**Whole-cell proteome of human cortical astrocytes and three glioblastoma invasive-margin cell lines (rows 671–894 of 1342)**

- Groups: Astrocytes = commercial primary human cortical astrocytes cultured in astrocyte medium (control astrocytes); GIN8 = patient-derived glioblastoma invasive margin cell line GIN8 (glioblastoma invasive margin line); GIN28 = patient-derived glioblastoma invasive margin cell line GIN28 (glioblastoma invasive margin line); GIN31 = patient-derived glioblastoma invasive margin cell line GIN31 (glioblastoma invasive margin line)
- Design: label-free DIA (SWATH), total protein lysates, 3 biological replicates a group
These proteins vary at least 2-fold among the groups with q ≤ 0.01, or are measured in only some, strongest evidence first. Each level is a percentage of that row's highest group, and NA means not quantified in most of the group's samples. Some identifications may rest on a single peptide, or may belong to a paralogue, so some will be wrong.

| gene name | name | Astrocytes | GIN8 | GIN28 | GIN31 |
| --- | --- | --- | --- | --- | --- |
| TMPPE | Transmembrane protein with metallophosphoesterase domain | 100 | 28 | 32 | 64 |
| FAM98A | Protein FAM98A | 64 | 39 | 100 | 65 |
| LSM3 | U6 snRNA-associated Sm-like protein LSm3 | 100 | 83 | 83 | 34 |
| PARVA | Alpha-parvin | 34 | 42 | 100 | 43 |
| SLC25A22 | Mitochondrial glutamate carrier 1 | 90 | 44 | 100 | 66 |
| MACROH2A2 | Core histone macro-H2A.2 | 100 | 39 | NA | NA |
| AK2 | Adenylate kinase 2, mitochondrial | 89 | 72 | 100 | 40 |
| CNTNAP1 | Contactin-associated protein 1 | 49 | 100 | 25 | 31 |
| TRIM25 | E3 ubiquitin/ISG15 ligase TRIM25 | 37 | 100 | 97 | 67 |
| PDIA3 | Protein disulfide-isomerase A3 | 100 | 76 | 38 | 54 |
| PTDSS2 | Phosphatidylserine synthase 2 | 66 | 34 | 100 | 58 |
| PI4K2A | Phosphatidylinositol 4-kinase type 2-alpha | 100 | 39 | 41 | 36 |
| HP1BP3 | Heterochromatin protein 1-binding protein 3 | 73 | 100 | 63 | 39 |
| S100A16 | Protein S100-A16 | 100 | 39 | NA | 57 |
| SRSF1 | Serine/arginine-rich splicing factor 1 | 43 | 73 | 100 | 49 |
| RNH1 | Ribonuclease inhibitor | 56 | 41 | 90 | 100 |
| P4HA2 | Prolyl 4-hydroxylase subunit alpha-2 | 66 | 59 | 100 | 41 |
| RTN4 | Reticulon-4 | 100 | 38 | 25 | 40 |
| POLDIP3 | Polymerase delta-interacting protein 3 | 55 | 100 | 42 | 93 |
| ARL1 | ADP-ribosylation factor-like protein 1 | 100 | 35 | 81 | 46 |
| ACTN1 | Alpha-actinin-1 | 100 | 87 | 43 | 100 |
| GNL3 | Guanine nucleotide-binding protein-like 3 | 62 | 70 | 100 | 39 |
| ALDH1L2 | Mitochondrial 10-formyltetrahydrofolate dehydrogenase | 98 | 37 | 100 | 61 |
| RFC3 | Replication factor C subunit 3 | 35 | 100 | 50 | 58 |
| YIF1B | Protein YIF1B | 100 | 39 | 72 | 52 |
| HADH | Hydroxyacyl-coenzyme A dehydrogenase, mitochondrial | 62 | 68 | 44 | 100 |
| ACADVL | Very long-chain specific acyl-CoA dehydrogenase, mitochondrial | 42 | 92 | 100 | 96 |
| DENR | Density-regulated protein | 40 | 66 | 100 | 50 |
| ATP6AP2 | Renin receptor | 100 | 60 | 25 | 74 |
| EIF2A | Eukaryotic translation initiation factor 2A | 36 | 61 | 100 | 76 |
| BTN2A1 | Butyrophilin subfamily 2 member A1 | 41 | 34 | NA | 100 |
| ANXA1 | Annexin A1 | 81 | 32 | 64 | 100 |
| GPS1 | COP9 signalosome complex subunit 1 | 43 | 100 | 46 | 92 |
| CIZ1 | Cip1-interacting zinc finger protein | NA | 100 | 36 | 84 |
| SRSF4 | Serine/arginine-rich splicing factor 4 | 35 | 100 | 75 | 50 |
| PSMC4 | 26S proteasome regulatory subunit 6B | 50 | 62 | 36 | 100 |
| NPC1 | NPC intracellular cholesterol transporter 1 | 51 | 100 | 32 | 67 |
| COLEC12 | Collectin-12 | 100 | 38 | NA | NA |
| CHAF1A | Chromatin assembly factor 1 subunit A | 35 | 92 | 67 | 100 |
| CPD | Carboxypeptidase D | 100 | 38 | 45 | 44 |
| LRP12 | Low-density lipoprotein receptor-related protein 12 | NA | NA | 33 | 100 |
| KARS1 | Lysine--tRNA ligase | 100 | 50 | 45 | 44 |
| CCDC124 | Coiled-coil domain-containing protein 124 | 40 | 68 | 51 | 100 |
| HARS2 | Histidine--tRNA ligase, mitochondrial | 74 | 75 | 100 | 45 |
| GAPDH | Glyceraldehyde-3-phosphate dehydrogenase | 48 | 44 | 100 | 54 |
| PSMD12 | 26S proteasome non-ATPase regulatory subunit 12 | 42 | 55 | 42 | 100 |
| FTSJ3 | pre-rRNA 2'-O-ribose RNA methyltransferase FTSJ3 | 72 | 56 | 100 | 42 |
| CBX8 | Chromobox protein homolog 8 | 35 | 100 | 52 | 71 |
| SCRIB | Protein scribble homolog | 48 | 55 | 42 | 100 |
| SLC35E1 | Solute carrier family 35 member E1 | 68 | 63 | 100 | 27 |
| ATP2A2 | Sarcoplasmic/endoplasmic reticulum calcium ATPase 2 | 100 | 53 | 68 | 47 |
| CDH2 | Cadherin-2 | 64 | 51 | 39 | 100 |
| PGM1 | Phosphoglucomutase-1 | 33 | 67 | 100 | 55 |
| HADHB | Trifunctional enzyme subunit beta, mitochondrial | 100 | 69 | 58 | 45 |
| AURKB | Aurora kinase B | 33 | 93 | 62 | 100 |
| PWP1 | Periodic tryptophan protein 1 homolog | 69 | 76 | 100 | 35 |
| CD82 | CD82 antigen | 36 | 35 | 39 | 100 |
| TMEM30A | Cell cycle control protein 50A | 77 | 47 | 38 | 100 |
| CTNND1 | Catenin delta-1 | 80 | 42 | 55 | 100 |
| SEC61A1 | Protein transport protein Sec61 subunit alpha isoform 1 | 100 | 49 | 96 | 57 |
| PIEZO1 | Piezo-type mechanosensitive ion channel component 1 | 100 | 28 | 36 | 82 |
| CALD1 | Caldesmon | 36 | 44 | 40 | 100 |
| TM9SF4 | Transmembrane 9 superfamily member 4 | 93 | 59 | 100 | 37 |
| TMEM43 | Transmembrane protein 43 | 76 | 47 | 100 | 61 |
| STS | Steryl-sulfatase | NA | NA | 31 | 100 |
| RBMXL1 | RNA binding motif protein, X-linked-like-1 | 100 | 93 | 39 | 43 |
| XRN2 | 5'-3' exoribonuclease 2 | 41 | 100 | 66 | 85 |
| TRPS1 | Zinc finger transcription factor Trps1 | NA | 100 | 32 | NA |
| POLR1F | DNA-directed RNA polymerase I subunit RPA43 | 40 | 62 | 40 | 100 |
| CEBPB | CCAAT/enhancer-binding protein beta | 37 | 100 | 47 | 56 |
| PSMD8 | 26S proteasome non-ATPase regulatory subunit 8 | 45 | 65 | 38 | 100 |
| SART3 | Spliceosome associated factor 3, U4/U6 recycling protein | 34 | 71 | 47 | 100 |
| YWHAB | 14-3-3 protein beta/alpha | 57 | 88 | 41 | 100 |
| MTX1 | Metaxin-1 | 100 | 87 | 41 | 80 |
| TIMM50 | Mitochondrial import inner membrane translocase subunit TIM50 | 67 | 42 | 66 | 100 |
| RBM42 | RNA-binding protein 42 | 35 | 77 | 41 | 100 |
| FNDC3A | Fibronectin type-III domain-containing protein 3A | 100 | 33 | 72 | 38 |
| ABCD3 | ATP-binding cassette sub-family D member 3 | 78 | 100 | 55 | 39 |
| SLC30A7 | Zinc transporter 7 | 67 | 56 | 100 | 42 |
| NOMO1 | BOS complex subunit NOMO1 | 100 | 39 | 62 | 58 |
| GOLGA2 | Golgin subfamily A member 2 | 39 | 43 | 100 | NA |
| REXO2 | Oligoribonuclease, mitochondrial | 100 | 40 | 93 | 77 |
| JAM3 | Junctional adhesion molecule C | 84 | 33 | 51 | 100 |
| SCPEP1 | Retinoid-inducible serine carboxypeptidase | 30 | 100 | 39 | 36 |
| MMUT | Methylmalonyl-CoA mutase, mitochondrial | 42 | 51 | 67 | 100 |
| SRP9 | Signal recognition particle 9 kDa protein | 84 | 100 | 53 | 46 |
| ATP2C1 | Calcium-transporting ATPase type 2C member 1 | 94 | 55 | 100 | 42 |
| KIF2C | Kinesin-like protein KIF2C | 34 | 100 | 58 | 58 |
| ERG28 | Ergosterol biosynthetic protein 28 homolog | 100 | 59 | 57 | 32 |
| ARFGAP3 | ADP-ribosylation factor GTPase-activating protein 3 | 34 | 76 | 43 | 100 |
| EMC10 | ER membrane protein complex subunit 10 | 100 | 42 | 74 | 92 |
| KDSR | 3-ketodihydrosphingosine reductase | 100 | 91 | 44 | 76 |
| GCSH | Glycine cleavage system H protein, mitochondrial | 100 | 74 | 59 | 40 |
| GATAD2A | Transcriptional repressor p66-alpha | 40 | 100 | 45 | 87 |
| G6PD | Glucose-6-phosphate 1-dehydrogenase | 100 | 66 | 51 | 42 |
| CD70 | CD70 antigen | NA | 55 | 41 | 100 |
| TXLNA | Alpha-taxilin | 33 | 62 | 100 | 85 |
| NECTIN2 | Nectin-2 | 84 | 28 | 40 | 100 |
| SLC17A5 | Sialin | 100 | 38 | NA | 79 |
| ITPRIP | Inositol 1,4,5-trisphosphate receptor-interacting protein | 100 | 30 | 72 | 40 |
| SCAMP1 | Secretory carrier-associated membrane protein 1 | 100 | 79 | 93 | 40 |
| OARD1 | ADP-ribose glycohydrolase OARD1 | 30 | 51 | 100 | 73 |
| RUNX1 | Runt-related transcription factor 1 | 45 | 100 | 38 | 52 |
| SLC2A1 | Solute carrier family 2, facilitated glucose transporter member 1 | 100 | 40 | 96 | 48 |
| ALDH3A2 | Aldehyde dehydrogenase family 3 member A2 | 100 | 87 | 64 | 42 |
| WDR1 | WD repeat-containing protein 1 | 83 | 47 | 48 | 100 |
| LETM1 | Mitochondrial proton/calcium exchanger protein | 100 | 51 | 45 | 62 |
| PYGM | Glycogen phosphorylase, muscle form | 100 | NA | 33 | 40 |
| NUCB1 | Nucleobindin-1 | 64 | 22 | 100 | NA |
| RTF2 | Replication termination factor 2 | 35 | 98 | 69 | 100 |
| ESYT1 | Extended synaptotagmin-1 | 100 | 63 | 47 | 60 |
| KDM1B | Lysine-specific histone demethylase 2 | 33 | 100 | 78 | 65 |
| HPCAL1 | Hippocalcin-like protein 1 | 60 | 100 | 45 | 37 |
| PSMD14 | 26S proteasome non-ATPase regulatory subunit 14 | 48 | 57 | 37 | 100 |
| RSL24D1 | Probable ribosome biogenesis protein RLP24 | 72 | 69 | 100 | 40 |
| PSMD4 | 26S proteasome non-ATPase regulatory subunit 4 | 43 | 72 | 41 | 100 |
| SUZ12 | Polycomb protein SUZ12 | 30 | 100 | 74 | 56 |
| GRN | Progranulin | 44 | 100 | 32 | 55 |
| HSD17B11 | Estradiol 17-beta-dehydrogenase 11 | 100 | 76 | 32 | 38 |
| POLR1E | DNA-directed RNA polymerase I subunit RPA49 | 38 | 55 | 54 | 100 |
| DEK | Protein DEK | 38 | 100 | 67 | 81 |
| TRAM2 | Translocating chain-associated membrane protein 2 | 100 | 36 | 74 | 76 |
| UTP11 | Probable U3 small nucleolar RNA-associated protein 11 | 85 | 77 | 100 | 39 |
| CBLL1 | E3 ubiquitin-protein ligase Hakai | 37 | 100 | 71 | 64 |
| GPC4 | Glypican-4 | 26 | NA | NA | 100 |
| NNMT | Nicotinamide N-methyltransferase | 36 | 34 | 36 | 100 |
| SOAT1 | Sterol O-acyltransferase 1 | 79 | 100 | 43 | 99 |
| VDAC2 | Non-selective voltage-gated ion channel VDAC2 | 100 | 45 | 59 | 56 |
| RBM10 | RNA-binding protein 10 | 38 | 88 | 100 | 75 |
| IPO7 | Importin-7 | 42 | 44 | 54 | 100 |
| FBN1 | Fibrillin-1 | 86 | 100 | 50 | 34 |
| RNF2 | E3 ubiquitin-protein ligase RING2 | 31 | 100 | 49 | 59 |
| RPF1 | Ribosome production factor 1 | 64 | 67 | 100 | 40 |
| RSU1 | Ras suppressor protein 1 | 35 | 50 | 100 | 35 |
| AP1G1 | AP-1 complex subunit gamma-1 | 100 | 40 | 62 | 48 |
| GALNT7 | N-acetylgalactosaminyltransferase 7 | 82 | 66 | 100 | 36 |
| NEK7 | Serine/threonine-protein kinase Nek7 | 40 | 58 | 48 | 100 |
| LRRC47 | Leucine-rich repeat-containing protein 47 | 52 | 42 | 100 | 78 |
| CNPY2 | Protein canopy homolog 2 | 89 | 100 | 84 | 32 |
| IPO5 | Importin-5 | 46 | 76 | 55 | 100 |
| SPTLC1 | Serine palmitoyltransferase 1 | 100 | 56 | 44 | 57 |
| PPIL3 | Peptidyl-prolyl cis-trans isomerase-like 3 | 40 | 100 | 71 | 41 |
| NOL6 | Nucleolar protein 6 | 100 | 56 | 67 | 42 |
| ZNF512 | Zinc finger protein 512 | 100 | 67 | 55 | 44 |
| PLOD3 | Multifunctional procollagen lysine hydroxylase and glycosyltransferase LH3 | 43 | 64 | 44 | 100 |
| COX7A2 | Cytochrome c oxidase subunit 7A2, mitochondrial | 100 | 51 | 69 | 41 |
| PDCD11 | Protein RRP5 homolog | 100 | 63 | 67 | 37 |
| PTBP3 | Polypyrimidine tract-binding protein 3 | 43 | 100 | 53 | 45 |
| LBR | Delta(14)-sterol reductase LBR | 100 | 54 | 50 | 55 |
| PUM3 | Pumilio homolog 3 | 69 | 53 | 100 | 42 |
| AP3D1 | AP-3 complex subunit delta-1 | 56 | 40 | 87 | 100 |
| HTATSF1 | 17S U2 SnRNP complex component HTATSF1 | NA | 100 | 42 | 90 |
| ZMPSTE24 | CAAX prenyl protease 1 homolog | 57 | 57 | 100 | 45 |
| GTPBP4 | GTP-binding protein 4 | 74 | 66 | 100 | 40 |
| DNAJB1 | DnaJ homolog subfamily B member 1 | 43 | 100 | 50 | 83 |
| CCDC50 | Coiled-coil domain-containing protein 50 | 35 | 58 | 60 | 100 |
| DNAJC11 | DnaJ homolog subfamily C member 11 | 100 | 44 | 50 | 80 |
| SLC9A7 | Sodium/hydrogen exchanger 7 | 100 | NA | 33 | NA |
| ARF6 | ADP-ribosylation factor 6 | 42 | 56 | 44 | 100 |
| PSMA2 | Proteasome subunit alpha type-2 | 36 | 61 | 35 | 100 |
| LNPEP | Leucyl-cystinyl aminopeptidase | 100 | 63 | 43 | 76 |
| TMEM214 | Transmembrane protein 214 | 100 | 43 | 71 | 58 |
| RUSF1 | RUS family member 1 | 100 | 44 | 66 | 81 |
| DNTTIP1 | Deoxynucleotidyltransferase terminal-interacting protein 1 | 40 | 100 | 47 | 74 |
| ABCB6 | ATP-binding cassette sub-family B member 6 | 55 | 40 | 100 | 78 |
| OPA3 | Optic atrophy 3 protein | 83 | 48 | 40 | 100 |
| LMNB1 | Lamin-B1 | 83 | 100 | 100 | 47 |
| TGOLN2 | Trans-Golgi network integral membrane protein 2 | 100 | 36 | 87 | 37 |
| ANO10 | Anoctamin-10 | 47 | 64 | 100 | 68 |
| PNO1 | RNA-binding protein PNO1 | 96 | 72 | 100 | 31 |
| GCDH | Glutaryl-CoA dehydrogenase, mitochondrial | 88 | 53 | 46 | 100 |
| PDCD1LG2 | Programmed cell death 1 ligand 2 | 67 | 32 | 100 | 93 |
| UCHL5 | Ubiquitin carboxyl-terminal hydrolase isozyme L5 | 43 | 90 | 36 | 100 |
| PRDX6 | Peroxiredoxin-6 | 100 | 65 | 44 | 48 |
| YWHAZ | 14-3-3 protein zeta/delta | 47 | 75 | 53 | 100 |
| IMP4 | U3 small nucleolar ribonucleoprotein protein IMP4 | 100 | 58 | 98 | 39 |
| APH1A | Gamma-secretase subunit APH-1A | 89 | 100 | 38 | 70 |
| YWHAG | 14-3-3 protein gamma | 45 | 49 | 57 | 100 |
| SLC25A1 | Tricarboxylate transport protein, mitochondrial | 100 | 51 | 48 | 61 |
| TMT1A | Thiol S-methyltransferase TMT1A | 84 | 100 | 41 | 33 |
| DEGS1 | Sphingolipid delta(4)-desaturase DES1 | 100 | 59 | 36 | 85 |
| RSL1D1 | Ribosomal L1 domain-containing protein 1 | 100 | 48 | 78 | 39 |
| SPCS2 | Signal peptidase complex subunit 2 | 100 | 49 | 62 | 46 |
| IARS1 | Isoleucine--tRNA ligase, cytoplasmic | 100 | 89 | 63 | 47 |
| MORF4L1 | Mortality factor 4-like protein 1 | 44 | 100 | 99 | 55 |
| ASH2L | Set1/Ash2 histone methyltransferase complex subunit ASH2 | 35 | 100 | 78 | 95 |
| PSMB8 | Proteasome subunit beta type-8 | 38 | 100 | 55 | 85 |
| HADHA | Trifunctional enzyme subunit alpha, mitochondrial | 100 | 74 | 67 | 50 |
| ALDOA | Fructose-bisphosphate aldolase A | 49 | 35 | 100 | 77 |
| ABHD12 | Lysophosphatidylserine lipase ABHD12 | 73 | 55 | 41 | 100 |
| ERP29 | Endoplasmic reticulum resident protein 29 | 50 | 100 | 57 | 42 |
| AP3B1 | AP-3 complex subunit beta-1 | 84 | 43 | 100 | 32 |
| NPM1 | Nucleophosmin | 59 | 53 | 100 | 47 |
| RMND1 | Required for meiotic nuclear division protein 1 homolog | 100 | 78 | 63 | 36 |
| SLC25A24 | Mitochondrial adenyl nucleotide antiporter SLC25A24 | 61 | 100 | 46 | 82 |
| ATP5PD | ATP synthase peripheral stalk subunit d, mitochondrial | 100 | 63 | 60 | 40 |
| CBX5 | Chromobox protein homolog 5 | 47 | 100 | 55 | 64 |
| MSN | Moesin | 48 | 49 | 54 | 100 |
| ATP6AP1 | V-type proton ATPase subunit S1 | 100 | 61 | 37 | 90 |
| TXNL1 | Thioredoxin-like protein 1 | 42 | 92 | 48 | 100 |
| NKRF | NF-kappa-B-repressing factor | 37 | 100 | 64 | 47 |
| NFIC | Nuclear factor 1 C-type | 47 | 46 | 100 | 91 |
| NDUFAF1 | Complex I intermediate-associated protein 30, mitochondrial | 76 | 75 | 39 | 100 |
| EEF1A1 | Elongation factor 1-alpha 1 | 40 | 70 | 91 | 100 |
| CAPG | Macrophage-capping protein | 43 | 100 | NA | 34 |
| PRAF2 | PRA1 family protein 2 | 100 | 45 | 66 | 64 |
| ALDH18A1 | Delta-1-pyrroline-5-carboxylate synthase | 98 | 47 | 100 | 93 |
| DNAJB6 | DnaJ homolog subfamily B member 6 | 62 | 80 | 36 | 100 |
| NOP14 | Nucleolar protein 14 | 100 | 64 | 92 | 40 |
| PAK4 | Serine/threonine-protein kinase PAK 4 | 38 | 36 | 69 | 100 |
| POLR1G | DNA-directed RNA polymerase I subunit RPA34 | 51 | 39 | 88 | 100 |
| FAM98B | Protein FAM98B | 45 | 100 | 88 | 84 |
| BCL2L1 | Bcl-2-like protein 1 | 100 | 64 | 42 | 92 |
| ACBD5 | Acyl-CoA-binding domain-containing protein 5 | 51 | 100 | 43 | 46 |
| BUB3 | Mitotic checkpoint protein BUB3 | 47 | 100 | 84 | 74 |
| ZC3H11A | Zinc finger CCCH domain-containing protein 11A | 42 | 82 | 35 | 100 |
| LUC7L3 | Luc7-like protein 3 | 38 | 100 | 93 | 90 |
| GTF3C4 | General transcription factor 3C polypeptide 4 | 44 | 100 | 58 | 70 |
| HIBADH | 3-hydroxyisobutyrate dehydrogenase, mitochondrial | 53 | 78 | 49 | 100 |
| USP9X | Ubiquitin carboxyl-terminal hydrolase 9X | NA | 36 | 43 | 100 |
| PRMT1 | Protein arginine N-methyltransferase 1 | 47 | 63 | 92 | 100 |
| ARF4 | ADP-ribosylation factor 4 | 61 | 44 | 100 | 66 |
| TSPAN3 | Tetraspanin-3 | 100 | 84 | 39 | 84 |
| TM9SF2 | Transmembrane 9 superfamily member 2 | 100 | 54 | 100 | 39 |